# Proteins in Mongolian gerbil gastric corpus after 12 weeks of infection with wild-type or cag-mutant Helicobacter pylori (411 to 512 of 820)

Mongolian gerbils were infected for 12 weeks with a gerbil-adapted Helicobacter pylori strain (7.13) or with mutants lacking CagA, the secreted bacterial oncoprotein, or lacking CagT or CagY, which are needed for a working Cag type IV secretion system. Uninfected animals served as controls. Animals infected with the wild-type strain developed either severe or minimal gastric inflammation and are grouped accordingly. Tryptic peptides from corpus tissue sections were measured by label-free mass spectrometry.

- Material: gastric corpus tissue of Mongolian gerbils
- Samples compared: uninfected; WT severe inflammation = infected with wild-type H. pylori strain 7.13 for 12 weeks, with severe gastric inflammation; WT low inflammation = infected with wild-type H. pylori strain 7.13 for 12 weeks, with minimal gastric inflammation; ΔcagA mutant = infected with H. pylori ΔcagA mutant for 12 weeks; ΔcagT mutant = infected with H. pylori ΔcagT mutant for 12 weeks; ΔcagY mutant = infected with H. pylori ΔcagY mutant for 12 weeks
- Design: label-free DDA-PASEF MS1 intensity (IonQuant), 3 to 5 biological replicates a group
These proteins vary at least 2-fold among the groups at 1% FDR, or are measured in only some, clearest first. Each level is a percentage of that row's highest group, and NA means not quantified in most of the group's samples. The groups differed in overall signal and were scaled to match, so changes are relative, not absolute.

- XP_021500534.1: uninfected = 68, WT severe inflammation = 33, WT low inflammation = 71, ΔcagA mutant = 88, ΔcagT mutant = 64, ΔcagY mutant = 100
- XP_021483159.1 (3'-phosphodiesterase isoform X1): uninfected = 32, WT severe inflammation = 100, WT low inflammation = 34, ΔcagA mutant = 36, ΔcagT mutant = 32, ΔcagY mutant = 36
- XP_021504645.1 (angiogenesis inhibitor 1-associated protein 2-like protein 1): uninfected = 89, WT severe inflammation = 29, WT low inflammation = 79, ΔcagA mutant = 70, ΔcagT mutant = 100, ΔcagY mutant = 95
- XP_021514090.1 (dehydrogenase-like oxidoreductase): uninfected = 65, WT severe inflammation = 14, WT low inflammation = 26, ΔcagA mutant = 81, ΔcagT mutant = 52, ΔcagY mutant = 100
- XP_021507285.1 ([Meriones unguiculatus]): uninfected = 28, WT severe inflammation = 100, WT low inflammation = 42, ΔcagA mutant = 25, ΔcagT mutant = 30, ΔcagY mutant = 36
- XP_021498507.1 (carboxyl-terminal hydrolase 8 isoform X1): uninfected = 20, WT severe inflammation = 100, WT low inflammation = 33, ΔcagA mutant = NA, ΔcagT mutant = NA, ΔcagY mutant = 39
- XP_021497169.1 (leucine-rich nuclear phosphoprotein 32 family member B isoform X1): uninfected = 22, WT severe inflammation = 100, WT low inflammation = 32, ΔcagA mutant = 29, ΔcagT mutant = 34, ΔcagY mutant = 26
- XP_021503975.1 (regulatory factor 2-binding protein 2 isoform X1): uninfected = 17, WT severe inflammation = 100, WT low inflammation = 21, ΔcagA mutant = NA, ΔcagT mutant = 18, ΔcagY mutant = 20
- XP_021498801.1 (dehydrogenase): uninfected = 94, WT severe inflammation = 33, WT low inflammation = 100, ΔcagA mutant = 83, ΔcagT mutant = 91, ΔcagY mutant = 72
- XP_021510879.1 (repeat-containing protein 47): uninfected = 21, WT severe inflammation = 100, WT low inflammation = 46, ΔcagA mutant = 20, ΔcagT mutant = 35, ΔcagY mutant = 37
- XP_021492593.1 (deacetylase 1): uninfected = NA, WT severe inflammation = 100, WT low inflammation = 18, ΔcagA mutant = 46, ΔcagT mutant = 31, ΔcagY mutant = 33
- XP_021493434.1 (synthase subunit beta): uninfected = 90, WT severe inflammation = 33, WT low inflammation = 99, ΔcagA mutant = 89, ΔcagT mutant = 100, ΔcagY mutant = 71
- XP_021482728.1 (dehydrogenase E1 component subunit alpha): uninfected = 78, WT severe inflammation = 30, WT low inflammation = 100, ΔcagA mutant = 87, ΔcagT mutant = 81, ΔcagY mutant = 51
- XP_021501442.1 (transport protein Sec23A): uninfected = 18, WT severe inflammation = 100, WT low inflammation = 28, ΔcagA mutant = 26, ΔcagT mutant = 31, ΔcagY mutant = 32
- XP_021492430.1 (sulfurtransferase): uninfected = 100, WT severe inflammation = 33, WT low inflammation = 87, ΔcagA mutant = 79, ΔcagT mutant = 83, ΔcagY mutant = 71
- XP_021517373.1 (N-tetradecanoyltransferase 2 isoform X1): uninfected = NA, WT severe inflammation = 100, WT low inflammation = NA, ΔcagA mutant = NA, ΔcagT mutant = NA, ΔcagY mutant = 21
- XP_021517731.1 (plasma membrane-associated protein): uninfected = 99, WT severe inflammation = 37, WT low inflammation = 89, ΔcagA mutant = 100, ΔcagT mutant = 87, ΔcagY mutant = 78
- XP_021493821.1 (protein 1S): uninfected = 17, WT severe inflammation = 100, WT low inflammation = 16, ΔcagA mutant = NA, ΔcagT mutant = 17, ΔcagY mutant = 28
- XP_021502483.1 (SET isoform X2): uninfected = NA, WT severe inflammation = 100, WT low inflammation = 23, ΔcagA mutant = 45, ΔcagT mutant = 26, ΔcagY mutant = 21
- XP_021488770.1 (and LIM domain protein 1): uninfected = 22, WT severe inflammation = 100, WT low inflammation = 21, ΔcagA mutant = 24, ΔcagT mutant = 25, ΔcagY mutant = 42
- XP_021491254.1 (La protein): uninfected = 35, WT severe inflammation = 100, WT low inflammation = 36, ΔcagA mutant = 43, ΔcagT mutant = 40, ΔcagY mutant = 47
- XP_021517698.1 (dehydrogenase [lipoamide] kinase): uninfected = 58, WT severe inflammation = 22, WT low inflammation = 96, ΔcagA mutant = 33, ΔcagT mutant = 100, ΔcagY mutant = 70
- XP_021513977.1 (reductase): uninfected = 78, WT severe inflammation = 21, WT low inflammation = 100, ΔcagA mutant = 61, ΔcagT mutant = 97, ΔcagY mutant = 58
- XP_021514527.1 ([Meriones unguiculatus]): uninfected = 86, WT severe inflammation = 23, WT low inflammation = 84, ΔcagA mutant = 100, ΔcagT mutant = 91, ΔcagY mutant = 83
- XP_021514482.1: uninfected = 83, WT severe inflammation = 32, WT low inflammation = 96, ΔcagA mutant = 83, ΔcagT mutant = 100, ΔcagY mutant = 71
- XP_021519537.1 (transhydrogenase): uninfected = 81, WT severe inflammation = 34, WT low inflammation = 94, ΔcagA mutant = 100, ΔcagT mutant = 90, ΔcagY mutant = 59
- XP_021485233.1 (subfamily A member 5): uninfected = 21, WT severe inflammation = 100, WT low inflammation = 25, ΔcagA mutant = 28, ΔcagT mutant = 22, ΔcagY mutant = 29
- XP_021499261.1 (hydratase): uninfected = 64, WT severe inflammation = 19, WT low inflammation = 100, ΔcagA mutant = 36, ΔcagT mutant = 79, ΔcagY mutant = 49
- XP_021498983.1 (transferase CAF17): uninfected = 81, WT severe inflammation = 21, WT low inflammation = 100, ΔcagA mutant = 71, ΔcagT mutant = 94, ΔcagY mutant = 65
- XP_021516380.1 (phosphorylase): uninfected = 28, WT severe inflammation = 100, WT low inflammation = 38, ΔcagA mutant = 24, ΔcagT mutant = 45, ΔcagY mutant = 47
- XP_021486314.1 (A thioesterase 2): uninfected = 87, WT severe inflammation = 28, WT low inflammation = 94, ΔcagA mutant = 100, ΔcagT mutant = 88, ΔcagY mutant = 83
- XP_021519605.1 (of nuclear pre-mRNA domain-containing protein 1B): uninfected = NA, WT severe inflammation = 100, WT low inflammation = 29, ΔcagA mutant = NA, ΔcagT mutant = NA, ΔcagY mutant = 23
- XP_021484455.1 (dehydrogenase [ubiquinone] iron-sulfur subunit): uninfected = 91, WT severe inflammation = 36, WT low inflammation = 93, ΔcagA mutant = 89, ΔcagT mutant = 100, ΔcagY mutant = 80
- XP_021490902.1 (kinase C delta type isoform X1): uninfected = 20, WT severe inflammation = 100, WT low inflammation = 43, ΔcagA mutant = 27, ΔcagT mutant = 19, ΔcagY mutant = 30
- XP_021517777.1 (tract-binding protein 3): uninfected = 58, WT severe inflammation = 100, WT low inflammation = 46, ΔcagA mutant = 55, ΔcagT mutant = 45, ΔcagY mutant = 35
- XP_021517424.1 (subfamily B member 1 isoform X1): uninfected = 20, WT severe inflammation = 100, WT low inflammation = 39, ΔcagA mutant = 19, ΔcagT mutant = 16, ΔcagY mutant = 19
- XP_021519054.1 ([Meriones unguiculatus]): uninfected = 34, WT severe inflammation = 100, WT low inflammation = 39, ΔcagA mutant = NA, ΔcagT mutant = 29, ΔcagY mutant = 25
- XP_021488567.1 (domain-containing protein 6): uninfected = 88, WT severe inflammation = 20, WT low inflammation = 65, ΔcagA mutant = 77, ΔcagT mutant = 53, ΔcagY mutant = 100
- XP_021498586.1 (delta-1 isoform X10): uninfected = 65, WT severe inflammation = 27, WT low inflammation = 44, ΔcagA mutant = 100, ΔcagT mutant = 60, ΔcagY mutant = 64
- XP_021493972.1 (isoform X2): uninfected = 42, WT severe inflammation = 100, WT low inflammation = 58, ΔcagA mutant = 18, ΔcagT mutant = 49, ΔcagY mutant = 57
- XP_021482191.1 (factor 1): uninfected = 73, WT severe inflammation = 27, WT low inflammation = 84, ΔcagA mutant = 100, ΔcagT mutant = 91, ΔcagY mutant = 65
- XP_021508078.1 (protein sorting-associated protein 4B): uninfected = 41, WT severe inflammation = 100, WT low inflammation = 47, ΔcagA mutant = 39, ΔcagT mutant = 48, ΔcagY mutant = 49
- XP_021496914.1 (isoform X1): uninfected = 89, WT severe inflammation = 28, WT low inflammation = 81, ΔcagA mutant = 67, ΔcagT mutant = 76, ΔcagY mutant = 100
- XP_021506152.1 (methyltransferase isoform X1): uninfected = 95, WT severe inflammation = 22, WT low inflammation = 74, ΔcagA mutant = 61, ΔcagT mutant = 100, ΔcagY mutant = 81
- XP_021482789.1 (hydrolase Ces2e-like): uninfected = 31, WT severe inflammation = 100, WT low inflammation = 20, ΔcagA mutant = 29, ΔcagT mutant = 32, ΔcagY mutant = 39
- XP_021499229.1 (type I cytoskeletal 18): uninfected = 90, WT severe inflammation = 32, WT low inflammation = 62, ΔcagA mutant = 100, ΔcagT mutant = 70, ΔcagY mutant = 79
- XP_021512120.1 (S-transferase alpha-4): uninfected = 77, WT severe inflammation = 24, WT low inflammation = 87, ΔcagA mutant = 91, ΔcagT mutant = 83, ΔcagY mutant = 100
- XP_021495949.1 (isoform X5): uninfected = 88, WT severe inflammation = 28, WT low inflammation = 71, ΔcagA mutant = 90, ΔcagT mutant = 100, ΔcagY mutant = 96
- XP_021509875.1 (chaperone D isoform X1): uninfected = NA, WT severe inflammation = 100, WT low inflammation = 31, ΔcagA mutant = NA, ΔcagT mutant = 32, ΔcagY mutant = 30
- XP_021504512.1 (acid dehydratase): uninfected = 23, WT severe inflammation = 100, WT low inflammation = 43, ΔcagA mutant = NA, ΔcagT mutant = NA, ΔcagY mutant = 33
- XP_021514479.1 (semialdehyde dehydrogenase): uninfected = 78, WT severe inflammation = 26, WT low inflammation = 79, ΔcagA mutant = 90, ΔcagT mutant = 100, ΔcagY mutant = 82
- XP_021516668.1 (and C2 domain-containing protein 1B): uninfected = 23, WT severe inflammation = 100, WT low inflammation = 41, ΔcagA mutant = 38, ΔcagT mutant = 30, ΔcagY mutant = 29
- XP_021509921.1 (pyrophosphatase 2): uninfected = 80, WT severe inflammation = 20, WT low inflammation = 100, ΔcagA mutant = 76, ΔcagT mutant = 80, ΔcagY mutant = 99
- XP_021505762.1 ([Meriones unguiculatus]): uninfected = 64, WT severe inflammation = 27, WT low inflammation = 39, ΔcagA mutant = 100, ΔcagT mutant = 48, ΔcagY mutant = 60
- XP_021494560.1 (anion-selective channel protein 1): uninfected = 89, WT severe inflammation = 40, WT low inflammation = 95, ΔcagA mutant = 100, ΔcagT mutant = 96, ΔcagY mutant = 82
- XP_021484484.1 (synthase subunit O): uninfected = 90, WT severe inflammation = 34, WT low inflammation = 89, ΔcagA mutant = 73, ΔcagT mutant = 100, ΔcagY mutant = 73
- XP_021491557.1 (water dikinase 2): uninfected = 93, WT severe inflammation = 31, WT low inflammation = 89, ΔcagA mutant = 89, ΔcagT mutant = 100, ΔcagY mutant = 86
- XP_021518940.1 (b-c1 complex subunit 1): uninfected = 89, WT severe inflammation = 35, WT low inflammation = 88, ΔcagA mutant = 90, ΔcagT mutant = 100, ΔcagY mutant = 74
- XP_021502791.1 (adhesion molecule A): uninfected = 80, WT severe inflammation = 31, WT low inflammation = 70, ΔcagA mutant = 100, ΔcagT mutant = 81, ΔcagY mutant = 80
- XP_021500024.1 (topoisomerase 1): uninfected = 44, WT severe inflammation = 100, WT low inflammation = 47, ΔcagA mutant = 28, ΔcagT mutant = 36, ΔcagY mutant = 54
- XP_021484451.1: uninfected = 100, WT severe inflammation = 37, WT low inflammation = 80, ΔcagA mutant = 89, ΔcagT mutant = 79, ΔcagY mutant = 96
- XP_021487161.1 (alpha-L-fucosidase): uninfected = NA, WT severe inflammation = 100, WT low inflammation = 23, ΔcagA mutant = NA, ΔcagT mutant = NA, ΔcagY mutant = 32
- XP_021488773.1 (domain-containing protein 5): uninfected = 36, WT severe inflammation = 100, WT low inflammation = 40, ΔcagA mutant = 29, ΔcagT mutant = 26, ΔcagY mutant = 38
- XP_021496798.1 (homolog subfamily C member 7): uninfected = 33, WT severe inflammation = 100, WT low inflammation = 37, ΔcagA mutant = 19, ΔcagT mutant = 45, ΔcagY mutant = 21
- XP_021520472.1 (protein 9A isoform X1): uninfected = NA, WT severe inflammation = 22, WT low inflammation = 59, ΔcagA mutant = NA, ΔcagT mutant = NA, ΔcagY mutant = 100
- XP_021493724.1 (of nonsense transcripts 1 isoform X1): uninfected = 32, WT severe inflammation = 100, WT low inflammation = 29, ΔcagA mutant = 43, ΔcagT mutant = 37, ΔcagY mutant = 55
- XP_021508848.1 (isomerase isoform X1): uninfected = 71, WT severe inflammation = 35, WT low inflammation = 100, ΔcagA mutant = 60, ΔcagT mutant = 92, ΔcagY mutant = 75
- XP_021493399.1 ([Meriones unguiculatus]): uninfected = 83, WT severe inflammation = 34, WT low inflammation = 72, ΔcagA mutant = 100, ΔcagT mutant = 84, ΔcagY mutant = 92
- XP_021486534.1 (pore complex protein Nup50): uninfected = 24, WT severe inflammation = 100, WT low inflammation = 19, ΔcagA mutant = 26, ΔcagT mutant = 28, ΔcagY mutant = 41
- XP_021488145.1 (repetitive matrix protein 2 isoform X1): uninfected = 42, WT severe inflammation = 100, WT low inflammation = 44, ΔcagA mutant = 20, ΔcagT mutant = 48, ΔcagY mutant = 63
- XP_021491664.1 (dehydrogenase 1): uninfected = 84, WT severe inflammation = 40, WT low inflammation = 100, ΔcagA mutant = 94, ΔcagT mutant = 84, ΔcagY mutant = 65
- XP_021519842.1 (4-hydroxylase subunit alpha-1 isoform X1): uninfected = NA, WT severe inflammation = 100, WT low inflammation = NA, ΔcagA mutant = NA, ΔcagT mutant = NA, ΔcagY mutant = 25
- XP_021499249.1 (protein S6 kinase alpha-1 isoform X1): uninfected = 50, WT severe inflammation = 100, WT low inflammation = 69, ΔcagA mutant = 28, ΔcagT mutant = 73, ΔcagY mutant = 53
- XP_021520038.1 (synthase [glutamine-hydrolyzing]): uninfected = 31, WT severe inflammation = 100, WT low inflammation = NA, ΔcagA mutant = 49, ΔcagT mutant = 25, ΔcagY mutant = 22
- XP_021505036.1 (isomerase domain and WD repeat-containing protein 1 isoform X1): uninfected = NA, WT severe inflammation = 100, WT low inflammation = 25, ΔcagA mutant = NA, ΔcagT mutant = NA, ΔcagY mutant = 28
- XP_021519610.1 (isoform X1): uninfected = NA, WT severe inflammation = 100, WT low inflammation = 23, ΔcagA mutant = NA, ΔcagT mutant = 22, ΔcagY mutant = 22
- XP_021501726.1 (cell carcinoma antigen recognized by T-cells 3): uninfected = 35, WT severe inflammation = 100, WT low inflammation = 34, ΔcagA mutant = 40, ΔcagT mutant = 34, ΔcagY mutant = 33
- XP_021487695.1 (proton ATPase subunit d 1 isoform X1): uninfected = 25, WT severe inflammation = 100, WT low inflammation = 54, ΔcagA mutant = 35, ΔcagT mutant = 49, ΔcagY mutant = 39
- XP_021500799.1 (kinase PAK 2): uninfected = 50, WT severe inflammation = 100, WT low inflammation = 53, ΔcagA mutant = 29, ΔcagT mutant = 42, ΔcagY mutant = 52
- XP_021510224.1 (subunit alpha-2): uninfected = 93, WT severe inflammation = 34, WT low inflammation = 95, ΔcagA mutant = 93, ΔcagT mutant = 86, ΔcagY mutant = 100
- XP_021519150.1 ([Meriones unguiculatus]): uninfected = 79, WT severe inflammation = 29, WT low inflammation = 67, ΔcagA mutant = 100, ΔcagT mutant = 81, ΔcagY mutant = 80
- XP_021484826.1 ([Meriones unguiculatus]): uninfected = 60, WT severe inflammation = 20, WT low inflammation = 50, ΔcagA mutant = 100, ΔcagT mutant = 46, ΔcagY mutant = 50
- XP_021515515.1 (intermediary factor 1-beta): uninfected = 51, WT severe inflammation = 100, WT low inflammation = 51, ΔcagA mutant = 43, ΔcagT mutant = 43, ΔcagY mutant = 45
- XP_021508497.1 (lyase 1 isoform X1): uninfected = 38, WT severe inflammation = 100, WT low inflammation = 27, ΔcagA mutant = 22, ΔcagT mutant = 50, ΔcagY mutant = 47
- XP_021502755.1 (dehydrogenase [ubiquinone] iron-sulfur protein 2): uninfected = 47, WT severe inflammation = 26, WT low inflammation = 96, ΔcagA mutant = 40, ΔcagT mutant = 100, ΔcagY mutant = 42
- XP_021490275.1 (dehydrogenase [ubiquinone] flavoprotein 1): uninfected = 77, WT severe inflammation = 32, WT low inflammation = 83, ΔcagA mutant = 79, ΔcagT mutant = 100, ΔcagY mutant = 82
- XP_021520376.1 ([Meriones unguiculatus]): uninfected = 100, WT severe inflammation = 39, WT low inflammation = 82, ΔcagA mutant = 85, ΔcagT mutant = 66, ΔcagY mutant = 86
- XP_021492586.1 (guanine nucleotide exchange factor 12 isoform X1): uninfected = NA, WT severe inflammation = 100, WT low inflammation = 31, ΔcagA mutant = NA, ΔcagT mutant = NA, ΔcagY mutant = 23
- XP_021503688.1 (alpha-2(V) chain): uninfected = 85, WT severe inflammation = 32, WT low inflammation = 72, ΔcagA mutant = 100, ΔcagT mutant = 82, ΔcagY mutant = 91
- XP_021513117.1 ([Meriones unguiculatus]): uninfected = 24, WT severe inflammation = 100, WT low inflammation = 28, ΔcagA mutant = NA, ΔcagT mutant = 25, ΔcagY mutant = 32
- XP_021491478.1 (factor Tu): uninfected = 86, WT severe inflammation = 36, WT low inflammation = 100, ΔcagA mutant = 99, ΔcagT mutant = 88, ΔcagY mutant = 76
- XP_021494124.1 (tri-snRNP-associated protein 1 isoform X1): uninfected = 94, WT severe inflammation = 30, WT low inflammation = 81, ΔcagA mutant = NA, ΔcagT mutant = 80, ΔcagY mutant = 100
- XP_021510763.1 ([Meriones unguiculatus]): uninfected = 37, WT severe inflammation = 100, WT low inflammation = 42, ΔcagA mutant = 23, ΔcagT mutant = 21, ΔcagY mutant = 21
- XP_021484314.1 (SON isoform X1): uninfected = 32, WT severe inflammation = 100, WT low inflammation = 48, ΔcagA mutant = 19, ΔcagT mutant = 26, ΔcagY mutant = 32
- XP_021513038.1 (protein 1A): uninfected = 37, WT severe inflammation = 100, WT low inflammation = 47, ΔcagA mutant = 49, ΔcagT mutant = 51, ΔcagY mutant = 51
- XP_021499614.1 ([Meriones unguiculatus]): uninfected = 32, WT severe inflammation = 100, WT low inflammation = 40, ΔcagA mutant = 62, ΔcagT mutant = 42, ΔcagY mutant = 43
- XP_021492686.1 (protein 4 isoform X1): uninfected = 24, WT severe inflammation = 100, WT low inflammation = 38, ΔcagA mutant = 31, ΔcagT mutant = 32, ΔcagY mutant = 34
- XP_021484872.1 ([Meriones unguiculatus]): uninfected = 59, WT severe inflammation = 100, WT low inflammation = 40, ΔcagA mutant = 39, ΔcagT mutant = 41, ΔcagY mutant = 28
- XP_021504497.1 (protein 15): uninfected = NA, WT severe inflammation = 100, WT low inflammation = 21, ΔcagA mutant = 22, ΔcagT mutant = 31, ΔcagY mutant = 29
- XP_021489415.1 (voltage-gated channel subfamily KQT member 1): uninfected = 74, WT severe inflammation = 27, WT low inflammation = 100, ΔcagA mutant = 44, ΔcagT mutant = 79, ΔcagY mutant = 74
- XP_021507440.1 (tRNA synthase complex-interacting multifunctional protein 2): uninfected = 34, WT severe inflammation = 100, WT low inflammation = 44, ΔcagA mutant = 46, ΔcagT mutant = 50, ΔcagY mutant = 48
- XP_021492246.1 (nephritis antigen-like): uninfected = 66, WT severe inflammation = 31, WT low inflammation = 69, ΔcagA mutant = 86, ΔcagT mutant = 79, ΔcagY mutant = 100